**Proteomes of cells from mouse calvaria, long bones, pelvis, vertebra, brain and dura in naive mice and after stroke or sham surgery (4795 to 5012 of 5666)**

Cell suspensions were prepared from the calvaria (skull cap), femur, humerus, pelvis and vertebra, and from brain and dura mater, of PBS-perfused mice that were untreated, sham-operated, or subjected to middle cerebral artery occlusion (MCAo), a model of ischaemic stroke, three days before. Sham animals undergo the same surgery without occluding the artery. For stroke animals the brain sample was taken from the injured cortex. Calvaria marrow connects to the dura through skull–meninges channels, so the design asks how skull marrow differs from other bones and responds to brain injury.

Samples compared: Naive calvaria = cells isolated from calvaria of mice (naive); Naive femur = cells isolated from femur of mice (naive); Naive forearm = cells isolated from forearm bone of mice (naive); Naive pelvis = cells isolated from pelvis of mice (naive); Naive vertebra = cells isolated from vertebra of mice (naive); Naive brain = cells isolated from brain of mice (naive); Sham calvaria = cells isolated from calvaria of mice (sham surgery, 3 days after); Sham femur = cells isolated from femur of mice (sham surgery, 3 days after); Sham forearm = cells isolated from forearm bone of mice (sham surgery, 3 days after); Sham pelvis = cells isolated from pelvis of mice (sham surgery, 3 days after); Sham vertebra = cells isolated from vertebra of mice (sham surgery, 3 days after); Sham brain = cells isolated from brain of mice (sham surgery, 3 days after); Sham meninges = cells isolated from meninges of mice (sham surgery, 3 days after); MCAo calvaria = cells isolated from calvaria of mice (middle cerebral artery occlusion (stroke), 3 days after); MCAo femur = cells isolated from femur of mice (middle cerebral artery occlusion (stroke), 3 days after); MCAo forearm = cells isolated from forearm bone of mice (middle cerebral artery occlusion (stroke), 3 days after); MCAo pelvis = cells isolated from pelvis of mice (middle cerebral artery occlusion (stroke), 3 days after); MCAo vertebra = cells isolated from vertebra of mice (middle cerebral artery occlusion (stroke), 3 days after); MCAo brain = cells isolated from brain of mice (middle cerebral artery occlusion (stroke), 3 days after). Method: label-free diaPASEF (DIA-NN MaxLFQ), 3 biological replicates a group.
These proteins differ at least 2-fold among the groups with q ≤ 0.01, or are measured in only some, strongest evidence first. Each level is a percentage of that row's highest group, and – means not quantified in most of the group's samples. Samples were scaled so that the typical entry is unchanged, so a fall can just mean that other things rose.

symbol	Naive calvaria	Naive femur	Naive forearm	Naive pelvis	Naive vertebra	Naive brain	Sham calvaria	Sham femur	Sham forearm	Sham pelvis	Sham vertebra	Sham brain	Sham meninges	MCAo calvaria	MCAo femur	MCAo forearm	MCAo pelvis	MCAo vertebra	MCAo brain
Rnf214	–	52	49	57	39	100	–	42	48	58	37	60	–	–	–	43	–	–	85
Znf518a	–	–	–	76	38	–	–	–	46	91	–	–	–	–	–	–	100	–	–
Nsdhl	99	63	71	81	73	56	68	72	94	84	85	81	–	73	77	79	100	89	42
Hccs	53	43	47	51	82	82	90	49	56	58	90	94	41	54	55	52	61	100	78
Kif21b	91	100	89	70	69	59	48	68	63	62	52	34	40	66	73	48	58	40	51
Zc3h14	–	94	69	79	71	–	–	75	64	77	56	–	–	46	83	75	71	100	–
Ptpro	92	90	76	86	71	100	–	58	50	47	51	53	–	66	47	66	84	78	89
Tom1	55	81	76	74	73	65	45	73	87	88	78	73	46	54	49	82	89	75	100
Clpx	60	82	67	84	100	54	58	83	77	79	79	45	92	65	86	74	77	79	59
Eloc	71	76	77	68	60	70	100	72	97	80	86	90	68	52	36	63	72	53	86
Map2k6	–	41	–	–	51	94	–	52	57	50	57	100	–	–	95	46	52	53	87
Snrnp27	–	78	74	84	58	–	–	77	86	100	48	–	–	–	77	49	57	48	–
Naa12	–	76	92	90	–	–	–	47	53	39	43	–	–	–	98	100	77	–	–
Hgd	97	–	–	–	–	–	88	–	–	–	–	–	99	100	–	–	–	31	–
Golga2	54	97	77	83	69	56	74	80	81	77	84	48	100	79	89	93	76	60	36
Dlgap1	–	–	–	–	–	58	–	–	–	–	–	100	–	–	–	–	–	–	77
Cux1	40	100	85	87	66	–	–	88	70	81	57	30	–	99	59	67	67	50	57
Edrf1	–	33	–	37	–	–	–	–	–	–	–	–	–	–	100	–	–	–	–
Chgb	–	–	–	–	–	33	–	–	–	–	–	86	67	–	–	35	–	–	100
Gpcpd1	47	38	46	47	36	62	–	31	31	33	38	53	–	74	58	37	49	45	100
Ppwd1	91	100	96	94	87	–	44	69	72	99	68	–	–	42	66	69	82	57	–
Trak2	–	100	64	72	46	–	–	66	56	35	43	–	–	–	–	41	44	–	43
Itpka	–	–	–	–	–	90	–	–	–	–	–	57	–	–	–	–	–	–	100
Rnf169	–	86	100	46	–	–	–	59	64	65	49	–	–	–	–	84	–	–	–
Slc16a1	53	50	52	52	69	51	42	43	39	40	54	47	99	38	100	30	38	46	34
Kdm1a	62	38	46	44	51	40	62	42	50	48	43	–	100	63	67	54	54	51	–
Sdc4	–	–	–	–	–	34	–	–	–	–	–	93	–	–	–	–	–	–	100
Coq4	–	49	61	52	100	75	82	51	72	93	92	87	–	–	–	46	56	61	58
Tmem63a	–	17	15	16	17	–	–	12	10	9	13	–	100	17	26	16	19	22	10
Gpalpp1	–	81	61	57	45	–	–	100	65	62	44	–	–	–	39	46	54	36	–
Rcor3/Rcor1	–	95	83	100	88	–	–	42	71	80	71	–	–	–	95	66	93	74	33
Alox15	87	47	59	53	54	–	77	62	57	60	62	–	–	100	48	70	77	73	–
Rgs3	–	66	60	67	–	30	–	100	83	85	63	–	–	–	–	–	47	–	87
Enpp4	85	86	70	83	98	46	–	100	83	99	99	59	–	56	–	93	98	70	47
Thop1	73	67	72	63	55	93	65	70	60	61	49	77	56	71	83	73	79	65	100
Gdpgp1	62	38	52	46	37	100	–	34	36	44	46	49	–	–	–	31	31	32	81
Ssbp1	48	73	64	64	82	47	66	57	60	54	82	96	88	81	41	81	74	63	100
Ccdc134	–	100	96	74	86	–	–	50	–	56	62	–	–	–	–	58	72	83	60
Tsfm	50	57	56	65	73	84	61	45	48	57	68	71	67	70	48	54	48	68	100
Trim13	–	68	56	–	–	33	–	99	57	45	42	98	–	–	85	73	65	–	100
Cecr2	–	81	64	80	–	–	–	–	49	–	100	–	–	–	–	39	–	–	–
Jund	–	40	44	–	32	–	93	52	100	70	82	–	–	–	–	49	39	–	–
Cers2	100	33	49	41	54	–	–	49	55	38	58	–	87	–	–	47	48	76	–
Tbc1d10a	–	42	42	77	62	73	–	93	55	37	76	100	–	–	–	49	57	67	75
Pcdh9	–	49	–	–	–	55	–	–	26	–	–	65	–	–	–	–	–	–	100
Gtpbp2	79	93	85	67	68	–	–	84	61	58	38	–	–	–	100	60	65	53	–
Arid1a	90	94	87	100	81	44	69	80	77	78	69	46	–	84	85	90	86	66	42
Rbm27	42	100	82	86	67	–	70	97	85	80	66	–	–	49	98	78	67	65	–
Ppp1r3d	–	–	–	40	–	–	–	83	68	100	53	–	–	–	–	53	38	–	–
Hapln4	–	–	–	–	63	100	–	–	–	–	35	47	–	–	–	–	–	65	56
Atxn10	76	71	76	68	80	73	53	90	87	74	72	68	42	91	64	98	100	80	89
Cwf19l1	54	62	56	65	45	–	65	59	57	60	43	–	–	100	48	59	70	45	–
Nanp	54	38	39	46	36	33	58	39	39	35	37	39	–	34	100	37	38	35	45
Stk38	59	54	57	54	55	–	50	43	53	46	42	–	–	59	100	54	56	52	–
Osbpl6	–	–	–	–	–	61	–	–	–	–	–	46	–	100	–	–	–	–	51
Elp4	–	36	–	42	–	100	–	–	–	–	–	76	–	–	–	–	–	–	44
Cadm2	–	–	–	–	–	56	–	–	–	–	–	62	–	–	–	–	–	–	100
Arhgap26	–	57	56	41	61	100	–	42	35	63	40	52	–	–	85	48	50	34	85
Spag9	–	68	62	69	46	51	54	69	66	66	57	98	–	–	48	60	50	50	100
Camlg	–	–	–	–	41	100	–	–	–	–	37	66	–	–	–	–	–	–	85
Arhgap9	61	48	58	55	47	–	–	66	58	55	61	–	–	40	100	65	55	63	–
Cep76	61	61	51	54	56	–	–	38	55	53	36	–	–	–	–	44	57	100	–
Dph7	–	–	–	–	–	–	–	84	100	77	56	–	–	–	–	36	88	–	–
Sf3b6	63	68	61	59	57	40	78	68	67	53	67	50	99	100	67	77	76	74	35
Gatm	37	26	31	28	34	–	32	47	48	49	49	–	34	39	100	37	51	52	–
Eif2d	–	41	37	54	–	–	–	45	70	60	62	–	–	–	76	89	74	100	–
Ttc5	–	100	92	84	63	55	–	58	61	54	43	79	–	–	80	55	56	–	47
Arxes1/Arxes2	–	–	–	–	–	49	–	–	–	–	–	54	100	–	–	–	–	–	34
Adgrl3	–	–	–	–	–	47	–	–	–	–	–	59	100	–	–	–	–	–	78
Adnp	68	91	63	77	69	–	82	60	75	63	73	31	100	52	62	74	67	99	–
Mia3	49	55	49	51	50	36	67	58	58	58	57	56	100	58	48	50	42	50	54
Sap30	–	54	48	52	–	–	–	40	55	54	71	–	–	–	100	80	90	88	–
Rnaseh2a	62	100	99	92	75	–	66	92	94	98	74	–	–	47	68	70	76	56	–
Etv6	62	97	68	71	69	–	78	90	100	76	60	–	–	41	70	92	89	49	–
Gfod1	–	–	–	–	–	100	–	–	–	–	–	48	–	–	–	–	53	–	55
Kin	63	99	70	83	60	–	–	94	94	100	72	–	–	–	86	86	75	50	–
Rae1	69	56	57	58	42	50	87	63	79	81	77	66	100	80	59	64	72	65	41
Lgsn	33	51	46	–	64	84	–	49	65	66	62	27	–	–	59	51	77	55	100
Naa10	68	60	64	67	48	54	62	58	53	49	43	–	–	68	100	59	57	64	42
Gga2	–	67	55	59	59	–	–	51	51	48	47	–	–	–	68	51	63	100	79
Ints11	–	59	40	48	40	–	–	57	48	45	43	–	31	100	63	42	57	35	–
Mrps25	38	48	49	41	96	100	–	39	48	58	79	72	–	45	47	46	69	85	59
Szrd1	–	49	39	40	39	–	–	100	88	60	66	57	–	–	41	70	59	34	53
Pola2	–	91	73	79	68	–	–	92	61	76	49	–	–	–	47	74	100	51	–
Ptrhd1	42	49	43	48	48	74	57	57	45	42	48	95	–	66	52	58	64	49	100
Gm50478	–	63	39	45	–	–	–	100	72	92	58	–	–	–	–	56	82	–	–
Dcakd	–	–	–	–	42	71	–	44	59	44	48	80	100	–	–	34	49	54	49
Pla2g4a	50	43	51	46	46	–	61	38	44	48	48	–	100	59	58	55	55	46	–
Qki	56	71	69	67	56	46	44	100	78	71	54	61	–	61	36	60	55	52	59
Ube2j2	–	41	50	36	–	–	–	69	100	70	73	–	–	–	–	–	–	–	–
Mrps26	–	52	50	57	61	60	–	47	47	45	60	64	–	–	74	62	58	84	100
Ehmt2	73	100	86	90	70	–	–	80	88	58	71	–	78	–	34	43	57	48	–
Ifi35	71	82	79	100	76	–	60	82	71	79	53	–	–	70	92	95	84	85	–
Mcpt8	87	78	75	76	62	–	48	50	53	67	50	86	–	33	100	44	53	41	–
RTRAF	68	85	90	83	80	41	62	80	81	73	77	61	58	78	36	100	97	68	76
Aspscr1	61	59	57	59	51	50	100	53	57	53	57	47	–	–	68	59	56	55	68
Dnajb12	–	44	44	46	36	51	45	55	59	57	52	91	–	72	78	55	42	52	100
Nrm	65	28	42	44	45	29	–	38	40	29	52	–	56	42	76	31	45	100	–
Psmb9	87	60	77	67	65	–	69	76	56	60	64	–	38	82	100	95	77	65	–
Mthfd2l	–	–	–	–	100	–	–	–	–	–	21	60	–	–	–	–	–	–	72
Prdx2	63	90	79	79	60	48	40	85	60	60	47	55	32	100	51	82	53	34	71
Sirt3	–	–	–	–	64	100	–	–	–	–	43	69	–	–	–	–	–	–	91
Ptdss2	–	–	45	–	45	100	–	38	98	–	–	88	–	–	–	33	48	51	–
Fam98b	69	80	82	76	67	37	81	78	79	93	70	90	99	84	69	100	94	88	54
Cryzl1	61	61	66	57	53	100	–	46	53	59	46	63	–	–	61	53	66	61	80
9930111J21Rik1	76	72	72	77	53	–	–	62	100	66	63	–	–	–	68	56	45	43	–
Ube3c	–	55	46	73	–	100	–	44	45	40	58	81	–	–	56	38	49	44	63
Bloc1s5	–	83	68	56	47	–	–	62	100	65	79	–	–	–	–	41	37	–	–
Smc5	–	70	47	49	–	–	–	55	100	62	74	–	–	–	59	75	56	45	29
Ceacam10	–	–	–	29	–	–	–	21	28	73	35	–	–	–	–	41	100	–	–
Tacc3	46	100	76	81	66	–	–	96	84	84	59	–	–	85	55	64	48	47	–
Lpcat4	–	45	53	63	40	92	–	51	33	38	38	100	–	–	34	34	42	38	58
Msmo1	–	–	–	–	38	100	–	–	36	38	55	53	–	–	–	–	–	53	47
Tubg1/Tubg2	99	87	90	84	75	78	70	78	73	100	70	77	37	56	74	63	64	68	84
Stk26	47	80	70	78	64	–	54	92	83	67	65	11	–	69	40	100	88	70	12
Ddb1	87	91	89	87	83	100	52	62	56	57	54	49	67	82	90	71	84	77	67
Zfp759	–	–	–	–	–	59	–	–	–	–	–	93	–	–	–	–	–	–	100
Uprt	–	63	75	71	83	81	–	74	42	43	59	100	–	–	70	76	57	–	96
Itga10	–	–	38	–	–	–	–	64	73	73	71	100	–	–	–	–	–	–	–
Mrpl17	48	85	52	66	89	57	47	67	79	87	100	68	65	40	70	65	51	55	54
Hk2	47	42	43	51	100	48	55	51	54	61	88	–	44	59	65	70	66	89	36
Naa15	90	78	74	73	75	53	78	100	80	73	77	54	–	76	93	89	89	82	50
Taf10	–	59	56	52	39	–	–	47	79	63	45	–	–	–	100	39	30	26	–
Arid1b	48	47	52	44	46	27	–	43	54	49	37	39	68	–	100	38	51	39	–
Exosc5	83	60	68	70	54	–	100	72	78	72	63	–	–	35	81	70	96	83	–
Ppm1f	66	69	72	71	74	100	–	66	52	58	44	81	–	60	88	72	77	63	83
Orc5	25	27	26	29	22	100	–	23	20	20	17	–	–	42	18	27	31	24	19
Psmc3	67	67	57	69	56	48	58	85	66	78	57	57	48	100	65	91	88	62	80
Iglv1	–	70	100	74	78	–	–	47	68	–	75	–	–	–	–	55	32	–	–
Pcmtd1	–	46	45	50	40	58	63	88	75	67	46	75	–	84	74	56	64	51	100
Vrk1	58	71	79	75	54	–	100	71	78	78	69	–	–	48	99	75	80	74	–
Crocc	62	100	88	93	71	46	49	78	64	66	40	50	60	56	47	67	68	56	70
Wipf2	–	–	–	–	–	46	–	–	–	–	–	95	–	–	–	–	–	–	100
Slc25a42	–	–	33	–	55	100	–	–	–	–	47	81	–	–	–	–	–	44	54
Clp1	57	61	93	71	55	–	–	51	53	59	41	–	–	–	100	54	62	34	–
Phpt1	54	61	63	72	69	100	77	43	60	54	64	85	91	50	40	79	77	83	98
Scamp5	–	–	–	–	–	55	–	–	–	–	–	100	–	–	–	–	–	–	72
Extl2	–	–	–	–	–	100	–	–	–	–	21	29	32	–	21	–	14	–	45
Rbis	–	35	–	–	–	–	–	59	100	69	56	–	–	–	51	34	34	–	–
Gngt2	–	44	–	–	49	–	–	46	49	37	43	–	100	–	–	–	–	–	–
Etf1	91	64	79	75	60	46	68	74	77	72	68	35	41	100	98	72	89	68	36
Pole3	–	98	82	84	57	–	–	100	88	67	63	–	–	–	–	71	85	47	–
Ccs	71	100	83	94	69	59	54	78	75	78	49	53	–	–	67	87	62	63	54
Klhl22	–	–	–	–	–	80	–	–	–	–	–	100	–	–	–	–	–	–	39
Atg3	46	68	69	67	65	57	49	68	65	60	62	75	–	78	49	87	80	63	100
Spg7	36	59	50	52	66	100	37	54	53	52	73	92	–	57	51	62	54	71	92
Abtb1	–	–	33	42	100	–	–	–	28	53	86	–	–	–	–	23	–	34	–
Znrd2	–	72	82	63	60	74	–	47	48	56	35	41	–	–	40	57	46	–	100
Brox	82	76	96	85	75	100	–	82	79	64	41	98	–	70	43	55	63	71	63
Rnase4	92	–	–	–	72	–	100	–	36	37	45	–	97	–	–	–	–	35	–
Gmpr	–	46	50	43	56	80	100	33	55	63	57	67	–	58	–	36	46	51	57
Itga1	–	84	68	67	92	47	–	54	52	46	50	–	100	–	84	58	45	75	49
Sltm	50	94	74	84	66	41	82	89	94	100	79	69	–	50	61	90	78	53	46
Smad2/Smad3	–	77	81	79	62	34	–	100	84	83	51	86	–	–	69	65	53	51	36
Upf2	97	55	59	56	50	64	62	51	46	55	43	52	39	70	100	45	53	59	65
Ltn1	–	39	42	38	36	–	–	33	39	39	38	37	–	–	100	44	52	41	43
Vmp1	–	33	44	36	53	74	–	39	68	51	100	76	–	–	–	–	–	–	–
Timp3	94	75	60	73	75	–	–	48	–	–	43	–	–	–	–	–	38	100	–
Cox17	–	46	34	45	34	35	–	68	88	72	100	78	–	–	34	60	62	59	78
Plppr3	–	–	–	–	–	61	–	–	–	–	33	100	–	–	–	–	–	–	82
Q5EBG8	–	74	94	–	–	–	–	–	–	44	46	100	–	–	–	41	–	–	–
Npr1	–	100	26	21	21	–	–	20	47	42	42	29	–	–	39	39	89	35	19
Itga7	–	–	–	–	100	57	–	–	–	–	46	47	–	–	–	–	–	88	36
Prps1	58	69	74	72	56	100	93	48	69	57	54	56	36	67	70	48	55	58	64
Kcnc3	–	–	–	–	–	95	–	–	–	–	52	100	–	–	–	–	–	–	58
Nipal3	–	–	–	–	–	49	–	–	–	–	–	100	–	–	–	–	–	–	44
Cnnm2	–	–	42	–	–	100	–	34	–	–	49	62	–	–	–	–	–	–	64
H2-T23	50	55	48	38	39	–	100	51	56	61	61	–	–	–	57	56	58	57	–
Zfp62	–	–	–	–	–	–	–	42	98	86	52	–	–	–	100	–	60	–	–
Zc3hc1	41	56	57	50	46	–	60	44	44	46	49	–	–	–	100	60	53	55	–
Chmp2b	–	70	53	64	45	59	–	64	54	39	41	87	–	100	77	63	67	68	96
Fxn	58	100	80	84	95	46	36	78	55	77	63	38	–	–	38	57	54	52	95
Rapgef4	–	–	–	–	–	100	–	–	–	–	–	66	–	–	–	–	–	–	50
Znfx1	–	65	78	59	75	67	–	64	66	72	59	45	–	100	67	65	64	64	39
Map3k20	–	74	100	86	93	–	–	72	59	65	75	–	–	–	–	35	72	86	–
Dcaf8	95	90	89	100	82	57	91	89	90	94	78	51	–	83	75	91	100	85	42
Susd5	–	–	–	–	81	36	–	–	–	–	61	87	–	–	–	–	–	61	100
Ctsc	49	51	54	60	56	–	82	72	81	85	86	–	57	87	60	96	100	83	–
Mfap1a/Mfap1b	–	61	48	53	40	–	50	85	100	69	56	44	50	41	45	54	54	38	46
Atp6ap2	47	63	50	52	57	74	50	58	41	45	43	89	97	60	48	65	61	56	100
Crtc1	–	–	–	–	–	36	–	–	–	–	–	100	–	–	–	–	–	–	55
Esd	78	57	65	60	53	74	75	74	49	38	48	59	70	100	50	78	77	68	63
Panx2	–	–	–	–	–	55	–	–	–	–	–	100	64	–	–	–	–	–	68
Gmeb1	70	100	90	99	75	–	–	84	57	80	46	–	–	–	64	74	90	52	–
Rabgap1	–	62	49	81	57	100	–	41	40	43	40	82	–	–	62	39	47	34	85
Gne	61	68	67	61	62	–	–	50	49	60	51	–	–	96	100	99	63	49	–
Pja1	–	–	–	–	–	67	–	–	–	–	35	100	–	–	–	–	–	–	79
Crtc3	–	100	88	68	70	–	–	82	88	91	63	–	–	–	–	52	40	–	–
Tcirg1	100	51	60	51	77	–	68	76	67	71	92	–	62	92	63	59	72	73	–
Mrpl55	49	46	39	54	66	48	53	74	43	60	75	54	100	–	40	43	52	67	87
Creld2	60	91	87	79	87	48	79	79	100	93	83	47	55	57	76	78	77	58	49
Ark2n	–	70	–	–	–	42	–	45	–	50	47	85	–	–	–	–	–	–	100
Ugt1a7	82	52	64	67	95	–	–	49	73	63	91	–	–	–	68	71	100	78	–
Map4k4	–	42	33	–	–	100	–	56	41	67	54	83	–	–	–	47	49	51	75
Aim2	–	100	81	–	87	–	–	–	43	39	42	–	–	–	91	75	50	–	–
Lman2l	62	37	56	48	59	68	–	59	50	56	64	90	100	–	–	42	44	61	47
Epb42	84	73	65	77	64	71	67	56	54	59	53	–	59	100	49	69	61	47	–
Nbas	70	51	61	44	59	66	–	41	43	74	56	45	100	68	60	71	56	64	37
Psmd3	96	58	70	66	64	100	72	69	70	66	75	87	66	91	41	62	69	61	65
Prr36	–	–	–	–	–	44	–	–	–	–	–	100	–	–	–	–	–	–	74
Ftsj3	66	100	67	70	54	–	–	78	55	69	40	–	–	71	–	55	54	51	–
Grhl2	54	38	54	52	44	–	–	100	60	37	46	–	–	66	32	67	79	52	–
Eri1	–	60	57	56	39	–	–	100	81	72	69	–	–	–	78	64	–	53	–
Hsd17b11	84	47	61	53	69	53	55	46	45	40	58	42	100	64	68	67	72	60	44
Ap1ar	–	47	–	45	–	51	–	–	100	47	39	74	–	–	–	–	–	–	55
Yy1	69	81	79	75	65	–	84	98	100	83	83	–	–	59	73	67	84	65	–
Ktn1	38	74	59	65	71	46	66	55	62	58	78	90	100	–	70	52	43	56	93
Bod1l	–	89	81	92	73	–	–	99	100	87	69	–	–	91	73	71	68	43	–
Traf3	–	–	–	–	–	82	–	–	–	–	45	100	–	–	–	–	–	–	82
Fam114a2	45	63	64	52	48	79	–	44	47	47	52	81	–	–	60	51	59	49	100
M6pr	54	80	62	70	70	38	89	86	72	68	74	57	49	75	41	100	100	67	71
Ptpn2	64	58	69	57	43	46	100	61	58	65	45	47	–	–	–	47	74	68	–
Aqp1	100	62	63	60	58	–	55	56	49	50	67	–	72	55	40	44	32	40	–
Luzp2	–	62	48	46	56	45	–	–	–	46	50	–	–	–	–	96	93	87	100
Sars2	47	44	48	47	64	57	–	40	37	44	60	100	55	–	76	40	50	48	48
Smc1b	60	81	66	74	67	–	78	89	100	79	87	–	–	51	92	100	90	75	–
Q3TQI7	38	96	65	78	53	–	–	86	100	70	64	–	–	–	53	77	51	47	–
Rchy1	–	49	55	63	36	–	–	80	100	67	78	–	–	–	–	86	55	94	49